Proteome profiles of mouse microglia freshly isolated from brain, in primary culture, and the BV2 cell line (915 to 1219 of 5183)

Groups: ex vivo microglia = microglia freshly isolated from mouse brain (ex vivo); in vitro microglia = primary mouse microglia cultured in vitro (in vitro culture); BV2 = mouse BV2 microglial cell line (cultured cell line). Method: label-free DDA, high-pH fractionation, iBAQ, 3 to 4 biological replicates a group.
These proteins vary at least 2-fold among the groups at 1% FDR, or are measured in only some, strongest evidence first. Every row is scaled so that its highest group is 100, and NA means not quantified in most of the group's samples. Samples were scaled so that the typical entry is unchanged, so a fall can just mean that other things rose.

gene,ex vivo microglia,in vitro microglia,BV2
Eloa,100,9,21
Zfp292,100,NA,4
Grap,100,4,NA
Pcf11,100,6,22
Ccnc,100,12,5
Srsf4,100,21,8
Ap1s1,8,100,64
Brf1,100,6,4
Sp3,100,9,9
Vrk1,100,12,12
Rsbn1l,100,7,14
Gtf2a2,100,4,19
Sqor,100,89,11
Pnkp,100,29,13
Hmg20b,100,4,6
Adgb,100,25,1
Znf687,100,7,25
Naga,95,100,12
Cblb,3,NA,100
Znf768,100,NA,3
Cdyl,100,9,11
Itgam,32,100,15
Mrpl15,8,37,100
Ikbip,5,100,86
Lrpap1,12,65,100
Sall2,100,3,NA
Ctsb,12,100,13
Rrp12,37,9,100
Mettl3,100,5,9
Mideas,100,9,28
Rpa1,95,13,100
Prdx1,14,100,26
Brpf1,100,11,6
Mrpl51,14,3,100
Tgfbi,8,100,4
Itga3,4,100,NA
Phf5a,100,10,23
Smarce1,100,25,14
Ccdc88c,41,100,3
Hnrnpa2b1,100,24,13
Rpp40,7,1,100
Uck2,NA,6,100
Q8BGC1,83,3,100
Eef1akmt1,4,NA,100
Ep300,100,10,9
Rpap3,9,22,100
Cd1d1/Cd1d2,3,100,NA
H6pd,28,100,11
Kat5,100,NA,3
Ylpm1,100,10,17
C1qbp,13,34,100
Polr2g,100,7,23
Nosip,100,38,10
Coro1c,14,100,37
Tox4,100,10,27
Syne3,14,4,100
Peak1,8,100,23
Vwf,2,100,8
Thrap3,100,20,13
Lias,6,7,100
Polr1a,39,8,100
Nfix,100,9,11
Sec24d,12,95,100
Wsb2,4,100,20
Hnrnph3,100,8,8
Ppif,9,6,100
Ing4,100,NA,2
Hnrnpl,100,22,15
Kif4,8,15,100
Prpf40b,100,3,7
Btf3,10,48,100
Siae,9,100,30
Cmklr1,100,76,5
Nabp2,100,7,13
Terf2,100,16,8
Ptpn7,NA,5,100
Hspa12b,100,NA,5
Q3TEI4,100,4,11
Arhgap25,27,100,13
Crybg3,2,100,63
Disc1,100,3,NA
Cbx6,100,NA,5
Srrt,100,16,17
Lyst,4,56,100
Tdrd7,100,35,7
Atg16l1,8,100,41
Znf638,100,10,22
Cmas,100,37,14
Itgb2,28,100,15
Atf7ip,100,8,7
Hmgn2,100,16,6
Myo1c,12,100,17
Gabpa,100,13,17
Hat1,5,6,100
Wdr74,36,5,100
Fech,83,100,13
Impa2,4,5,100
Naa25,10,56,100
Oat,13,32,100
Camk2a,100,NA,7
Rars2,7,15,100
Ppil4,100,10,24
Znf706,100,6,10
Ca2,100,11,NA
Lipa,11,100,10
Parn,100,11,21
Lamp2,9,100,26
Dnajc8,100,19,14
Ppp1r12a,100,67,12
Mrpl23,12,45,100
Cdc123,6,28,100
Fbxo30,3,33,100
Phf3,100,9,23
Pcnp,100,25,13
Tcea1,100,15,24
Ogfr,14,72,100
Fhit,100,5,NA
Mndal,NA,100,2
Alox5ap,100,40,10
Wdr76,100,3,92
Usp45,9,2,100
Tbc1d4,6,40,100
Cd2bp2,100,21,11
Phldb1,7,100,2
Pqbp1,100,9,18
Hpgds,100,86,11
Acin1,100,24,14
Poglut2,7,32,100
Sntb2,3,100,98
IntS13,100,8,20
Bicral,100,NA,2
Ganc,100,12,NA
Trpv2,11,100,45
Irgm1,13,100,8
Gmeb2,100,8,16
Ythdc1,100,11,22
Dedd,100,5,NA
Brd4,100,11,13
Mrps7,9,39,100
Mrpl37,8,23,100
Mrpl39,8,39,100
Kdm3b,100,9,17
Nmd3,9,14,100
Yars2,7,16,100
Utp14a,49,9,100
Lsm8,100,12,32
Arfgef2,13,70,100
Noa1,3,8,100
Dnph1,2,3,100
Tlr7,22,100,11
Kdm2b,100,4,6
Tmlhe,4,11,100
Rsrc1,100,7,27
Kdm5b,100,2,NA
Cggbp1,100,7,8
Tmem109,100,69,13
Cop1,100,5,10
Polr2c,100,14,22
Taf5,100,13,9
Tuba1c,5,28,100
Mrpl30,2,29,100
Skap2,17,100,14
Pak1,67,100,9
Rbbp6,100,11,29
Lsm6,100,18,13
Eif2ak4,8,23,100
Hmgn1,100,27,9
Iqce,4,NA,100
Akap9,100,11,17
Gtf2h1,46,7,100
Hcfc1,100,21,14
Samhd1,100,57,14
Aldoa,15,100,46
Suz12,100,10,33
Slc20a2,1,100,4
Phkg2,21,100,4
Taf9,100,8,39
Dpy19l4,25,100,5
Rps19bp1,100,11,64
Htatsf1,100,11,11
Znf467,100,6,NA
Noc4l,19,9,100
Dpy19l1,100,49,11
Ppig,100,11,20
Ide,13,47,100
Gtf2h4,51,6,100
Ercc1,100,5,10
Rcc2,100,12,18
Sarnp,100,17,14
Fam32a,100,8,9
Dguok,80,100,9
Sap130,100,13,10
Slc7a7,23,100,3
Ago3,100,66,5
Dgkd,5,100,79
Nol8,49,6,100
Safb2,100,15,16
Cad,13,22,100
Prorp,3,5,100
Mrpl11,4,21,100
Galnt6,4,NA,100
Ubl4a,19,5,100
Rab9a,11,100,62
Rfc3,45,9,100
Zdhhc21,7,96,100
Tmsb10,10,12,100
Scamp2,31,100,15
Fastkd2,2,10,100
Tcof1,100,20,13
Mecr,11,34,100
Mtrf1l,4,NA,100
Cbx1,100,33,12
Cab39l,100,54,9
Dhrsx,4,100,18
Trim14,13,100,5
Ehmt2,100,7,45
Pus7l,54,6,100
Fasn,15,39,100
Foxk2,100,10,7
Phf12,100,NA,6
Thumpd2,100,NA,8
Mylk,100,32,7
Galnt3,100,55,6
Vezf1,100,NA,7
Stau2,24,6,100
Fchsd1,24,100,2
Tfe3,100,25,12
Brd1,100,10,9
Yeats4,100,7,14
Polb,100,10,26
Sppl2a,5,100,8
Akap10,11,95,100
Git2,100,75,15
Cnn2,9,100,NA
Myo1e,9,100,34
Ctr9,100,13,33
Cd72,NA,100,5
Sirt7,100,8,7
Cpeb2,100,91,6
Stx1b,100,5,NA
Meaf6,100,16,6
Sgf29,100,6,24
Hdgfl3,100,7,NA
Zc3h14,100,11,30
Polr1g,71,9,100
Setd1a,100,11,14
S100a4,NA,4,100
Sdf4,100,65,12
Akap8,100,14,31
Mthfd1l,14,33,100
Mcur1,100,51,8
Enpep,2,100,16
Vps13b,100,5,31
Bag4,100,7,52
Brms1l,100,NA,6
Gpd1l,100,35,14
Wrnip1,100,7,68
Brd7,100,10,39
Smarcd2,100,24,13
Dennd4c,10,65,100
Tbc1d9,9,100,17
Nefh,3,NA,100
Thy1,100,8,NA
Heatr3,10,8,100
Agrn,NA,100,3
Slc2a5,100,4,NA
Pex1,11,3,100
Pter,12,13,100
Znf143,100,10,9
Atg13,5,6,100
Runx1,100,60,8
Fam168a,100,50,7
Chchd5,4,NA,100
Tmem9,5,4,100
Znf346,33,2,100
Fbxo22,100,13,38
Unc45a,9,100,78
Mindy1,7,7,100
Cbx4,100,5,16
Pgk1,18,100,50
Cp,4,100,NA
Ifi204,14,100,14
Gps2,100,8,10
Myo7a,10,100,40
Rexo4,100,11,92
Lnpep,13,100,34
Znf146,100,NA,3
Mrpl21,10,44,100
Stk10,84,100,12
Hax1,NA,5,100
Ppat,12,6,100
Mdp1,100,10,12
Trnau1ap,100,8,24
Ap3m2,38,100,8
Gpcpd1,3,34,100
Ndst1,11,3,100
Dnmt3a,17,6,100
Arf6,17,100,69
Cdan1,5,7,100
Spen,100,5,7
Syngr2,68,100,13
Cfh,100,11,NA
Pold1,100,13,65
Kiaa0513,12,7,100
Fcgr2,15,100,13